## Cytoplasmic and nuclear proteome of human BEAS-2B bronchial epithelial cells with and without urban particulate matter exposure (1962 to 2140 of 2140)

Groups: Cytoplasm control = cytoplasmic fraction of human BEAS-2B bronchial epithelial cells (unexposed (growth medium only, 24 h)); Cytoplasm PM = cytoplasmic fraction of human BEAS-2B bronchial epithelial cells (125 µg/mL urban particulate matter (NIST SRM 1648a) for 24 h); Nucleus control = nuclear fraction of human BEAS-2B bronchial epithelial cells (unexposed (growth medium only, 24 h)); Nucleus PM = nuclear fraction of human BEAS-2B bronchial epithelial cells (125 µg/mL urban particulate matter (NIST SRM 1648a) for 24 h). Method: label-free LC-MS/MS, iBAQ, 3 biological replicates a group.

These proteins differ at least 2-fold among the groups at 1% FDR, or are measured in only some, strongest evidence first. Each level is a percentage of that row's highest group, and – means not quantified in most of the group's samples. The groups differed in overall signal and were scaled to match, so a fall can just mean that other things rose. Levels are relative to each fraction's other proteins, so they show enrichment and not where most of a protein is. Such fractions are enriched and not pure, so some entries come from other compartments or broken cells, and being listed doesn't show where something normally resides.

E3 ubiquitin-protein ligase RING2 (RNF2) [Q99496]: Cytoplasm control = –, Cytoplasm PM = –, Nucleus control = 78, Nucleus PM = 100; Nuclear factor 1 B-type (NFIB) [O00712]: Cytoplasm control = –, Cytoplasm PM = –, Nucleus control = 100, Nucleus PM = 78; Pre-B-cell leukemia transcription factor 2 (PBX2) [P40425]: Cytoplasm control = –, Cytoplasm PM = –, Nucleus control = 77, Nucleus PM = 100; Wings apart-like protein homolog (WAPL) [Q7Z5K2]: Cytoplasm control = –, Cytoplasm PM = –, Nucleus control = 100, Nucleus PM = 95; SAFB-like transcription modulator (SLTM) [Q9NWH9]: Cytoplasm control = –, Cytoplasm PM = –, Nucleus control = 85, Nucleus PM = 100; Mediator of RNA polymerase II transcription subunit 23 (MED23) [Q9ULK4]: Cytoplasm control = –, Cytoplasm PM = –, Nucleus control = 100, Nucleus PM = 81; WD repeat-containing protein 3 (WDR3) [Q9UNX4]: Cytoplasm control = –, Cytoplasm PM = –, Nucleus control = 81, Nucleus PM = 100; Tyrosine-protein kinase BAZ1B (BAZ1B) [Q9UIG0]: Cytoplasm control = –, Cytoplasm PM = –, Nucleus control = 81, Nucleus PM = 100; Retinoic acid receptor RXR-beta (RXRB) [P28702]: Cytoplasm control = –, Cytoplasm PM = –, Nucleus control = 100, Nucleus PM = 82; Ubiquitin carboxyl-terminal hydrolase isozyme L1 (UCHL1) [P09936]: Cytoplasm control = 78, Cytoplasm PM = 100, Nucleus control = –, Nucleus PM = –; Probable rRNA-processing protein EBP2 (EBNA1BP2) [Q99848]: Cytoplasm control = –, Cytoplasm PM = –, Nucleus control = 76, Nucleus PM = 100; Putative ribosomal protein eL39-like 5 (RPL39P5/RPL39) [Q59GN2]: Cytoplasm control = 100, Cytoplasm PM = 76, Nucleus control = 78, Nucleus PM = –; Protein LZIC (LZIC) [Q8WZA0]: Cytoplasm control = 80, Cytoplasm PM = 100, Nucleus control = –, Nucleus PM = –; Ribosomal biogenesis protein LAS1L (LAS1L) [Q9Y4W2]: Cytoplasm control = –, Cytoplasm PM = –, Nucleus control = 96, Nucleus PM = 100; Charged multivesicular body protein 4a (CHMP4A) [Q9BY43]: Cytoplasm control = 100, Cytoplasm PM = 80, Nucleus control = –, Nucleus PM = –; Glycerol-3-phosphate phosphatase (PGP) [A6NDG6]: Cytoplasm control = 75, Cytoplasm PM = 100, Nucleus control = –, Nucleus PM = –; Ubiquitin-conjugating enzyme E2 variant 2 (UBE2V2) [Q15819]: Cytoplasm control = 100, Cytoplasm PM = 76, Nucleus control = –, Nucleus PM = –; RNA polymerase-associated protein CTR9 homolog (CTR9) [Q6PD62]: Cytoplasm control = –, Cytoplasm PM = –, Nucleus control = 100, Nucleus PM = 96.
Guanine nucleotide-binding protein G(I)/G(S)/G(O) subunit gamma-12 (GNG12) [Q9UBI6]: Cytoplasm control = 81, Cytoplasm PM = 100, Nucleus control = –, Nucleus PM = –; Intraflagellar transport protein 25 homolog (IFT25) [Q9Y547]: Cytoplasm control = 81, Cytoplasm PM = 100, Nucleus control = –, Nucleus PM = –; Glyoxalase domain-containing protein 4 (GLOD4) [Q9HC38]: Cytoplasm control = 79, Cytoplasm PM = 100, Nucleus control = –, Nucleus PM = –; Polycomb protein SUZ12 (SUZ12) [Q15022]: Cytoplasm control = –, Cytoplasm PM = –, Nucleus control = 100, Nucleus PM = 81; Fatty acid-binding protein 5 (FABP5) [Q01469]: Cytoplasm control = 76, Cytoplasm PM = 100, Nucleus control = –, Nucleus PM = –; Ubiquilin-1 (UBQLN1) [Q9UMX0]: Cytoplasm control = 78, Cytoplasm PM = 100, Nucleus control = –, Nucleus PM = –; Mitochondrial fission 1 protein (FIS1) [Q9Y3D6]: Cytoplasm control = 78, Cytoplasm PM = 100, Nucleus control = –, Nucleus PM = –; Forkhead box protein K2 (FOXK2) [Q01167]: Cytoplasm control = –, Cytoplasm PM = –, Nucleus control = 100, Nucleus PM = 81; Bromodomain adjacent to zinc finger domain protein 1A (BAZ1A) [Q9NRL2]: Cytoplasm control = –, Cytoplasm PM = –, Nucleus control = 84, Nucleus PM = 100; Nucleolar protein 3 (NOL3) [O60936]: Cytoplasm control = 100, Cytoplasm PM = 79, Nucleus control = –, Nucleus PM = –; Cleavage stimulation factor subunit 2 tau variant (CSTF2T) [Q9H0L4]: Cytoplasm control = –, Cytoplasm PM = –, Nucleus control = 82, Nucleus PM = 100; Carbonyl reductase [NADPH] 3 (CBR3) [O75828]: Cytoplasm control = 79, Cytoplasm PM = 100, Nucleus control = –, Nucleus PM = –; Protein polybromo-1 (PBRM1) [Q86U86]: Cytoplasm control = –, Cytoplasm PM = –, Nucleus control = 100, Nucleus PM = 94; Chromosome alignment-maintaining phosphoprotein 1 (CHAMP1) [Q96JM3]: Cytoplasm control = –, Cytoplasm PM = –, Nucleus control = 100, Nucleus PM = 84; Protein regulator of cytokinesis 1 (PRC1) [O43663]: Cytoplasm control = –, Cytoplasm PM = –, Nucleus control = 100, Nucleus PM = 85; Mediator of DNA damage checkpoint protein 1 (MDC1) [Q14676]: Cytoplasm control = –, Cytoplasm PM = –, Nucleus control = 100, Nucleus PM = 85; 3-hydroxyisobutyrate dehydrogenase, mitochondrial (HIBADH) [P31937]: Cytoplasm control = 79, Cytoplasm PM = 100, Nucleus control = –, Nucleus PM = –; Nuclear transcription factor Y subunit alpha (NFYA) [P23511]: Cytoplasm control = –, Cytoplasm PM = –, Nucleus control = 85, Nucleus PM = 100.
UPF0688 protein C1orf174 (C1orf174) [Q8IYL3]: Cytoplasm control = –, Cytoplasm PM = –, Nucleus control = 82, Nucleus PM = 100; Leucine-rich repeat and WD repeat-containing protein 1 (LRWD1) [Q9UFC0]: Cytoplasm control = –, Cytoplasm PM = –, Nucleus control = 83, Nucleus PM = 100; Adenylate kinase isoenzyme 1 (AK1) [P00568]: Cytoplasm control = 83, Cytoplasm PM = 100, Nucleus control = –, Nucleus PM = –; Paraspeckle component 1 (PSPC1) [Q8WXF1]: Cytoplasm control = –, Cytoplasm PM = –, Nucleus control = 83, Nucleus PM = 100; SOSS complex subunit B1 (NABP2) [Q9BQ15]: Cytoplasm control = –, Cytoplasm PM = –, Nucleus control = 84, Nucleus PM = 100; ADP-ribosylation factor-like protein 2-binding protein (ARL2BP) [Q9Y2Y0]: Cytoplasm control = 81, Cytoplasm PM = 100, Nucleus control = –, Nucleus PM = –; GA-binding protein alpha chain (GABPA) [Q06546]: Cytoplasm control = –, Cytoplasm PM = –, Nucleus control = 94, Nucleus PM = 100; YEATS domain-containing protein 4 (YEATS4) [O95619]: Cytoplasm control = –, Cytoplasm PM = –, Nucleus control = 80, Nucleus PM = 100; Prolyl endopeptidase (PREP) [P48147]: Cytoplasm control = 95, Cytoplasm PM = 100, Nucleus control = –, Nucleus PM = –; Nuclear receptor subfamily 2 group C member 2 (NR2C2) [P49116]: Cytoplasm control = –, Cytoplasm PM = –, Nucleus control = 100, Nucleus PM = 84; Recombining binding protein suppressor of hairless (RBPJ) [Q06330]: Cytoplasm control = –, Cytoplasm PM = –, Nucleus control = 100, Nucleus PM = 81; Small ribosomal subunit protein mS34 (MRPS34) [P82930]: Cytoplasm control = 85, Cytoplasm PM = 100, Nucleus control = –, Nucleus PM = –; Mediator of RNA polymerase II transcription subunit 16 (MED16) [Q9Y2X0]: Cytoplasm control = –, Cytoplasm PM = –, Nucleus control = 94, Nucleus PM = 100; V-type proton ATPase subunit G 1 (ATP6V1G1) [O75348]: Cytoplasm control = 100, Cytoplasm PM = 83, Nucleus control = –, Nucleus PM = –; Mediator of RNA polymerase II transcription subunit 22 (MED22) [Q15528]: Cytoplasm control = –, Cytoplasm PM = –, Nucleus control = 100, Nucleus PM = 83; Pre-mRNA 3'-end-processing factor FIP1 (FIP1L1) [Q6UN15]: Cytoplasm control = –, Cytoplasm PM = –, Nucleus control = 88, Nucleus PM = 100; General transcription factor IIH subunit 4 (GTF2H4) [Q92759]: Cytoplasm control = –, Cytoplasm PM = –, Nucleus control = 100, Nucleus PM = 86; Serine/threonine-protein phosphatase 1 regulatory subunit 10 (PPP1R10) [Q96QC0]: Cytoplasm control = –, Cytoplasm PM = –, Nucleus control = 100, Nucleus PM = 88.
Zinc finger MYM-type protein 2 (ZMYM2) [Q9UBW7]: Cytoplasm control = –, Cytoplasm PM = –, Nucleus control = 100, Nucleus PM = 84; Large ribosomal subunit protein mL64 (GADD45GIP1) [Q8TAE8]: Cytoplasm control = 100, Cytoplasm PM = 85, Nucleus control = –, Nucleus PM = –; Chaperone Ric-8A (RIC8A) [Q9NPQ8]: Cytoplasm control = 100, Cytoplasm PM = 96, Nucleus control = –, Nucleus PM = –; Tuftelin-interacting protein 11 (TFIP11) [Q9UBB9]: Cytoplasm control = –, Cytoplasm PM = –, Nucleus control = 96, Nucleus PM = 100; Ubiquitin-conjugating enzyme E2 R2 (UBE2R2) [Q712K3]: Cytoplasm control = 100, Cytoplasm PM = 87, Nucleus control = –, Nucleus PM = –; Partner of Y14 and mago (PYM1) [Q9BRP8]: Cytoplasm control = 82, Cytoplasm PM = 100, Nucleus control = –, Nucleus PM = –; DNA/RNA-binding protein KIN17 (KIN) [O60870]: Cytoplasm control = –, Cytoplasm PM = –, Nucleus control = 100, Nucleus PM = 86; PHD finger protein 10 (PHF10) [Q8WUB8]: Cytoplasm control = –, Cytoplasm PM = –, Nucleus control = 100, Nucleus PM = 85; Astrocytic phosphoprotein PEA-15 (PEA15) [Q15121]: Cytoplasm control = 100, Cytoplasm PM = 83, Nucleus control = –, Nucleus PM = –; Heme-binding protein 1 (HEBP1) [Q9NRV9]: Cytoplasm control = 83, Cytoplasm PM = 100, Nucleus control = –, Nucleus PM = –; THO complex subunit 6 (THOC6) [Q86W42]: Cytoplasm control = –, Cytoplasm PM = –, Nucleus control = 86, Nucleus PM = 100; Deoxyribose-phosphate aldolase (DERA) [Q9Y315]: Cytoplasm control = 94, Cytoplasm PM = 100, Nucleus control = –, Nucleus PM = –; Nuclear respiratory factor 1 (NRF1) [Q16656]: Cytoplasm control = –, Cytoplasm PM = –, Nucleus control = 83, Nucleus PM = 100; Exosome complex component RRP46 (EXOSC5) [Q9NQT4]: Cytoplasm control = –, Cytoplasm PM = –, Nucleus control = 83, Nucleus PM = 100; Homologous-pairing protein 2 homolog (PSMC3IP) [Q9P2W1]: Cytoplasm control = –, Cytoplasm PM = –, Nucleus control = 100, Nucleus PM = 83; Zinc finger protein 638 (ZNF638) [Q14966]: Cytoplasm control = –, Cytoplasm PM = –, Nucleus control = 84, Nucleus PM = 100; ADP-ribosylation factor-like protein 2 (ARL2) [P36404]: Cytoplasm control = 100, Cytoplasm PM = 86, Nucleus control = –, Nucleus PM = –; Serine/threonine-protein kinase tousled-like 2 (TLK2) [Q86UE8]: Cytoplasm control = –, Cytoplasm PM = –, Nucleus control = 84, Nucleus PM = 100.
Transcription initiation factor TFIID subunit 8 (TAF8) [Q7Z7C8]: Cytoplasm control = –, Cytoplasm PM = –, Nucleus control = 85, Nucleus PM = 100; Metastasis-associated protein MTA1 (MTA1) [Q13330]: Cytoplasm control = –, Cytoplasm PM = –, Nucleus control = 88, Nucleus PM = 100; Dual specificity protein phosphatase 3 (DUSP3) [P51452]: Cytoplasm control = 100, Cytoplasm PM = 87, Nucleus control = –, Nucleus PM = –; CCAAT/enhancer-binding protein zeta (CEBPZ) [Q03701]: Cytoplasm control = –, Cytoplasm PM = –, Nucleus control = 100, Nucleus PM = 93; Aldehyde dehydrogenase, mitochondrial (ALDH2) [P05091]: Cytoplasm control = 89, Cytoplasm PM = 100, Nucleus control = –, Nucleus PM = –; Histone-lysine N-methyltransferase EHMT2 (EHMT2) [Q96KQ7]: Cytoplasm control = –, Cytoplasm PM = –, Nucleus control = 100, Nucleus PM = 85; Holocytochrome c-type synthase (HCCS) [P53701]: Cytoplasm control = 89, Cytoplasm PM = 100, Nucleus control = –, Nucleus PM = –; Tumor protein D52 (TPD52) [P55327]: Cytoplasm control = 89, Cytoplasm PM = 100, Nucleus control = –, Nucleus PM = –; Galactokinase (GALK1) [P51570]: Cytoplasm control = 100, Cytoplasm PM = 97, Nucleus control = –, Nucleus PM = –; NADH dehydrogenase [ubiquinone] 1 alpha subcomplex assembly factor 2 (NDUFAF2) [Q8N183]: Cytoplasm control = 91, Cytoplasm PM = 100, Nucleus control = –, Nucleus PM = –; Regulator of chromosome condensation (RCC1) [P18754]: Cytoplasm control = –, Cytoplasm PM = –, Nucleus control = 90, Nucleus PM = 100; Beta-2-microglobulin (B2M) [P61769]: Cytoplasm control = 89, Cytoplasm PM = 100, Nucleus control = –, Nucleus PM = –; Small ribosomal subunit protein bS21m (MRPS21) [P82921]: Cytoplasm control = 100, Cytoplasm PM = 89, Nucleus control = –, Nucleus PM = –; Aldo-keto reductase family 1 member A1 (AKR1A1) [P14550]: Cytoplasm control = 89, Cytoplasm PM = 100, Nucleus control = –, Nucleus PM = –; General transcription and DNA repair factor IIH helicase/translocase subunit XPB (ERCC3) [P19447]: Cytoplasm control = –, Cytoplasm PM = –, Nucleus control = 100, Nucleus PM = 88; MHC class II regulatory factor RFX1 (RFX1) [P22670]: Cytoplasm control = –, Cytoplasm PM = –, Nucleus control = 100, Nucleus PM = 87; Transcription factor Sp1 (SP1) [P08047]: Cytoplasm control = –, Cytoplasm PM = –, Nucleus control = 100, Nucleus PM = 87; TOX high mobility group box family member 4 (TOX4) [O94842]: Cytoplasm control = –, Cytoplasm PM = –, Nucleus control = 100, Nucleus PM = 90.
Chromodomain-helicase-DNA-binding protein 8 (CHD8) [Q9HCK8]: Cytoplasm control = –, Cytoplasm PM = –, Nucleus control = 100, Nucleus PM = 89; Testis-expressed protein 10 (TEX10) [Q9NXF1]: Cytoplasm control = –, Cytoplasm PM = –, Nucleus control = 97, Nucleus PM = 100; Cytosolic iron-sulfur assembly component 2B (CIAO2B) [Q9Y3D0]: Cytoplasm control = 88, Cytoplasm PM = 100, Nucleus control = –, Nucleus PM = –; Oxidized purine nucleoside triphosphate hydrolase (NUDT1) [P36639]: Cytoplasm control = 96, Cytoplasm PM = 100, Nucleus control = –, Nucleus PM = –; Mediator of RNA polymerase II transcription subunit 27 (MED27) [Q6P2C8]: Cytoplasm control = –, Cytoplasm PM = –, Nucleus control = 88, Nucleus PM = 100; Transcription initiation factor TFIID subunit 4 (TAF4) [O00268]: Cytoplasm control = –, Cytoplasm PM = –, Nucleus control = 100, Nucleus PM = 89; Endophilin-B2 (SH3GLB2) [Q9NR46]: Cytoplasm control = 88, Cytoplasm PM = 100, Nucleus control = –, Nucleus PM = –; NADH dehydrogenase [ubiquinone] 1 beta subcomplex subunit 4 (NDUFB4) [O95168]: Cytoplasm control = 100, Cytoplasm PM = 89, Nucleus control = –, Nucleus PM = –; Large ribosomal subunit protein uL11m (MRPL11) [Q9Y3B7]: Cytoplasm control = 100, Cytoplasm PM = 96, Nucleus control = –, Nucleus PM = –; SWI/SNF-related matrix-associated actin-dependent regulator of chromatin subfamily D member 2 (SMARCD2) [Q92925]: Cytoplasm control = –, Cytoplasm PM = –, Nucleus control = 89, Nucleus PM = 100; Plasma membrane ascorbate-dependent reductase CYBRD1 (CYBRD1) [Q53TN4]: Cytoplasm control = –, Cytoplasm PM = –, Nucleus control = 100, Nucleus PM = 89; Chromodomain-helicase-DNA-binding protein 4 (CHD4) [Q14839]: Cytoplasm control = –, Cytoplasm PM = –, Nucleus control = 91, Nucleus PM = 100; ATP-dependent RNA helicase DDX18 (DDX18) [Q9NVP1]: Cytoplasm control = –, Cytoplasm PM = –, Nucleus control = 100, Nucleus PM = 91; Integrator complex subunit 12 (INTS12) [Q96CB8]: Cytoplasm control = –, Cytoplasm PM = –, Nucleus control = 100, Nucleus PM = 90; Integrator complex subunit 10 (INTS10) [Q9NVR2]: Cytoplasm control = –, Cytoplasm PM = –, Nucleus control = 100, Nucleus PM = 90; Methyl-CpG-binding domain protein 3 (MBD3) [O95983]: Cytoplasm control = –, Cytoplasm PM = –, Nucleus control = 91, Nucleus PM = 100; Kinesin-like protein KIF22 (KIF22) [Q14807]: Cytoplasm control = –, Cytoplasm PM = –, Nucleus control = 100, Nucleus PM = 98; Transcriptional repressor CTCF (CTCF) [P49711]: Cytoplasm control = –, Cytoplasm PM = –, Nucleus control = 100, Nucleus PM = 92.
Zinc finger protein ubi-d4 (DPF2) [Q92785]: Cytoplasm control = –, Cytoplasm PM = –, Nucleus control = 100, Nucleus PM = 93; Ribosomal RNA processing protein 1 homolog B (RRP1B) [Q14684]: Cytoplasm control = –, Cytoplasm PM = –, Nucleus control = 100, Nucleus PM = 92; Zinc finger protein 148 (ZNF148) [Q9UQR1]: Cytoplasm control = –, Cytoplasm PM = –, Nucleus control = 100, Nucleus PM = 92; Protein phosphatase 1 regulatory subunit 14B (PPP1R14B) [Q96C90]: Cytoplasm control = 100, Cytoplasm PM = 92, Nucleus control = –, Nucleus PM = –; Protein CutA (CUTA) [O60888]: Cytoplasm control = 92, Cytoplasm PM = 100, Nucleus control = –, Nucleus PM = –; Aflatoxin B1 aldehyde reductase member 2 (AKR7A2) [O43488]: Cytoplasm control = 92, Cytoplasm PM = 100, Nucleus control = –, Nucleus PM = –; L-xylulose reductase (DCXR) [Q7Z4W1]: Cytoplasm control = 100, Cytoplasm PM = 93, Nucleus control = –, Nucleus PM = –; Platelet-activating factor acetylhydrolase IB subunit alpha2 (PAFAH1B2) [P68402]: Cytoplasm control = 92, Cytoplasm PM = 100, Nucleus control = –, Nucleus PM = –; Large ribosomal subunit protein uL23m (MRPL23) [Q16540]: Cytoplasm control = 93, Cytoplasm PM = 100, Nucleus control = –, Nucleus PM = –; BRO1 domain-containing protein BROX (BROX) [Q5VW32]: Cytoplasm control = 100, Cytoplasm PM = 92, Nucleus control = –, Nucleus PM = –; 3'(2'),5'-bisphosphate nucleotidase 1 (BPNT1) [O95861]: Cytoplasm control = 100, Cytoplasm PM = 98, Nucleus control = –, Nucleus PM = –; pre-mRNA 3' end processing protein WDR33 (WDR33) [Q9C0J8]: Cytoplasm control = –, Cytoplasm PM = –, Nucleus control = 100, Nucleus PM = 93; Palmitoyl-protein thioesterase 1 (PPT1) [P50897]: Cytoplasm control = 100, Cytoplasm PM = 93, Nucleus control = –, Nucleus PM = –; Origin recognition complex subunit 4 (ORC4) [O43929]: Cytoplasm control = –, Cytoplasm PM = –, Nucleus control = 100, Nucleus PM = 93; Cleavage stimulation factor subunit 1 (CSTF1) [Q05048]: Cytoplasm control = –, Cytoplasm PM = –, Nucleus control = 99, Nucleus PM = 100; Metastasis-associated protein MTA2 (MTA2) [O94776]: Cytoplasm control = –, Cytoplasm PM = –, Nucleus control = 93, Nucleus PM = 100; Caspase-1 (CASP1) [P29466]: Cytoplasm control = 93, Cytoplasm PM = 100, Nucleus control = –, Nucleus PM = –; Methyl-CpG-binding protein 2 (MECP2) [P51608]: Cytoplasm control = –, Cytoplasm PM = –, Nucleus control = 100, Nucleus PM = 94.
Nucleosome-remodeling factor subunit BPTF (BPTF) [Q12830]: Cytoplasm control = –, Cytoplasm PM = –, Nucleus control = 100, Nucleus PM = 94; Low molecular weight phosphotyrosine protein phosphatase (ACP1) [P24666]: Cytoplasm control = 95, Cytoplasm PM = 100, Nucleus control = –, Nucleus PM = –; Zinc finger protein 185 (ZNF185) [O15231]: Cytoplasm control = –, Cytoplasm PM = –, Nucleus control = 100, Nucleus PM = 98; Mediator of RNA polymerase II transcription subunit 25 (MED25) [Q71SY5]: Cytoplasm control = –, Cytoplasm PM = –, Nucleus control = 100, Nucleus PM = 95; DNA damage-binding protein 2 (DDB2) [Q92466]: Cytoplasm control = –, Cytoplasm PM = –, Nucleus control = 94, Nucleus PM = 100; THO complex subunit 1 (THOC1) [Q96FV9]: Cytoplasm control = –, Cytoplasm PM = –, Nucleus control = 100, Nucleus PM = 94; Small ribosomal subunit protein uS14m (MRPS14) [O60783]: Cytoplasm control = 94, Cytoplasm PM = 100, Nucleus control = –, Nucleus PM = –; AT-rich interactive domain-containing protein 1A (ARID1A) [O14497]: Cytoplasm control = –, Cytoplasm PM = –, Nucleus control = 100, Nucleus PM = 95; SR-related and CTD-associated factor 4 (SCAF4) [O95104]: Cytoplasm control = –, Cytoplasm PM = –, Nucleus control = 100, Nucleus PM = 95; GTP:AMP phosphotransferase AK3, mitochondrial (AK3) [Q9UIJ7]: Cytoplasm control = 95, Cytoplasm PM = 100, Nucleus control = –, Nucleus PM = –; Oligoribonuclease, mitochondrial (REXO2) [Q9Y3B8]: Cytoplasm control = 100, Cytoplasm PM = 95, Nucleus control = –, Nucleus PM = –; Transcription initiation factor TFIID subunit 9 (TAF9/TAF9B) [Q16594]: Cytoplasm control = –, Cytoplasm PM = –, Nucleus control = 100, Nucleus PM = 95; Sentrin-specific protease 3 (SENP3) [Q9H4L4]: Cytoplasm control = –, Cytoplasm PM = –, Nucleus control = 100, Nucleus PM = 99; RNA-binding protein 5 (RBM5) [P52756]: Cytoplasm control = –, Cytoplasm PM = –, Nucleus control = 100, Nucleus PM = 96; SWI/SNF-related matrix-associated actin-dependent regulator of chromatin subfamily A member 4 (SMARCA4) [P51532]: Cytoplasm control = –, Cytoplasm PM = –, Nucleus control = 100, Nucleus PM = 95; Arfaptin-1 (ARFIP1) [P53367]: Cytoplasm control = 100, Cytoplasm PM = 96, Nucleus control = –, Nucleus PM = –; Mediator of RNA polymerase II transcription subunit 17 (MED17) [Q9NVC6]: Cytoplasm control = –, Cytoplasm PM = –, Nucleus control = 96, Nucleus PM = 100; Integrator complex subunit 1 (INTS1) [Q8N201]: Cytoplasm control = –, Cytoplasm PM = –, Nucleus control = 100, Nucleus PM = 96.
Splicing regulatory glutamine/lysine-rich protein 1 (SREK1) [Q8WXA9]: Cytoplasm control = –, Cytoplasm PM = –, Nucleus control = 100, Nucleus PM = 96; Integrator complex subunit 8 (INTS8) [Q75QN2]: Cytoplasm control = –, Cytoplasm PM = –, Nucleus control = 100, Nucleus PM = 97; REST corepressor 1 (RCOR1) [Q9UKL0]: Cytoplasm control = –, Cytoplasm PM = –, Nucleus control = 100, Nucleus PM = 96; Formin-binding protein 4 (FNBP4) [Q8N3X1]: Cytoplasm control = –, Cytoplasm PM = –, Nucleus control = 97, Nucleus PM = 100; Probable ATP-dependent RNA helicase DDX52 (DDX52) [Q9Y2R4]: Cytoplasm control = –, Cytoplasm PM = –, Nucleus control = 100, Nucleus PM = 97; Nibrin (NBN) [O60934]: Cytoplasm control = –, Cytoplasm PM = –, Nucleus control = 100, Nucleus PM = 97; PALM2-AKAP2 fusion protein (PALM2AKAP2) [Q9Y2D5]: Cytoplasm control = –, Cytoplasm PM = –, Nucleus control = 100, Nucleus PM = 99; RNA-binding protein 15 (RBM15) [Q96T37]: Cytoplasm control = –, Cytoplasm PM = –, Nucleus control = 100, Nucleus PM = 97; Small ribosomal subunit protein mS23 (MRPS23) [Q9Y3D9]: Cytoplasm control = 97, Cytoplasm PM = 100, Nucleus control = –, Nucleus PM = –; Target of Myb1 membrane trafficking protein (TOM1) [O60784]: Cytoplasm control = 100, Cytoplasm PM = 99, Nucleus control = –, Nucleus PM = –; ATP-dependent RNA helicase DDX50 (DDX50) [Q9BQ39]: Cytoplasm control = –, Cytoplasm PM = –, Nucleus control = 98, Nucleus PM = 100; Ergosterol biosynthetic protein 28 homolog (ERG28) [Q9UKR5]: Cytoplasm control = 98, Cytoplasm PM = 100, Nucleus control = –, Nucleus PM = –; Cytokine-like nuclear factor N-PAC (GLYR1) [Q49A26]: Cytoplasm control = –, Cytoplasm PM = –, Nucleus control = 100, Nucleus PM = 98; Sorting nexin-3 (SNX3) [O60493]: Cytoplasm control = 100, Cytoplasm PM = 98, Nucleus control = –, Nucleus PM = –; Renin receptor (ATP6AP2) [O75787]: Cytoplasm control = 99, Cytoplasm PM = 100, Nucleus control = –, Nucleus PM = –; SWI/SNF-related matrix-associated actin-dependent regulator of chromatin subfamily D member 1 (SMARCD1) [Q96GM5]: Cytoplasm control = –, Cytoplasm PM = –, Nucleus control = 98, Nucleus PM = 100; Integrator complex subunit 15 (INTS15) [Q96N11]: Cytoplasm control = –, Cytoplasm PM = –, Nucleus control = 100, Nucleus PM = 99; N-acylneuraminate cytidylyltransferase (CMAS) [Q8NFW8]: Cytoplasm control = –, Cytoplasm PM = –, Nucleus control = 100, Nucleus PM = 99.
U3 small nucleolar RNA-associated protein 4 homolog (UTP4) [Q969X6]: Cytoplasm control = –, Cytoplasm PM = –, Nucleus control = 100, Nucleus PM = 100; Telomeric repeat-binding factor 2 (TERF2) [Q15554]: Cytoplasm control = –, Cytoplasm PM = –, Nucleus control = 100, Nucleus PM = 99; Cystatin-B (CSTB) [P04080]: Cytoplasm control = 99, Cytoplasm PM = 100, Nucleus control = –, Nucleus PM = –; Isochorismatase domain-containing protein 1 (ISOC1) [Q96CN7]: Cytoplasm control = 100, Cytoplasm PM = 99, Nucleus control = –, Nucleus PM = –; Menin (MEN1) [O00255]: Cytoplasm control = –, Cytoplasm PM = –, Nucleus control = 100, Nucleus PM = 99; THO complex subunit 2 (THOC2) [Q8NI27]: Cytoplasm control = –, Cytoplasm PM = –, Nucleus control = 100, Nucleus PM = 99; Pogo transposable element with ZNF domain (POGZ) [Q7Z3K3]: Cytoplasm control = –, Cytoplasm PM = –, Nucleus control = 100, Nucleus PM = 100; Cyclin-dependent kinase inhibitor 2A (CDKN2A) [P42771]: Cytoplasm control = 99, Cytoplasm PM = 100, Nucleus control = –, Nucleus PM = –; Cell division cycle and apoptosis regulator protein 1 (CCAR1) [Q8IX12]: Cytoplasm control = –, Cytoplasm PM = –, Nucleus control = 100, Nucleus PM = 100; Cohesin subunit SA-2 (STAG2) [Q8N3U4]: Cytoplasm control = –, Cytoplasm PM = –, Nucleus control = 100, Nucleus PM = 100; Sin3 histone deacetylase corepressor complex component SDS3 (SUDS3) [Q9H7L9]: Cytoplasm control = –, Cytoplasm PM = –, Nucleus control = 100, Nucleus PM = 100; Protein S100-A14 (S100A14) [Q9HCY8]: Cytoplasm control = –, Cytoplasm PM = –, Nucleus control = 100, Nucleus PM = –; Nucleolar protein 12 (NOL12) [Q9UGY1]: Cytoplasm control = –, Cytoplasm PM = –, Nucleus control = 100, Nucleus PM = –; Zinc finger protein 346 (ZNF346) [Q9UL40]: Cytoplasm control = –, Cytoplasm PM = –, Nucleus control = –, Nucleus PM = 100; MORF4 family-associated protein 1 (MRFAP1) [Q9Y605]: Cytoplasm control = –, Cytoplasm PM = –, Nucleus control = 100, Nucleus PM = –; Eukaryotic elongation factor 2 kinase (EEF2K) [O00418]: Cytoplasm control = 100, Cytoplasm PM = –, Nucleus control = –, Nucleus PM = –; Regulator of cell cycle RGCC (RGCC) [Q9H4X1]: Cytoplasm control = –, Cytoplasm PM = –, Nucleus control = 100, Nucleus PM = –.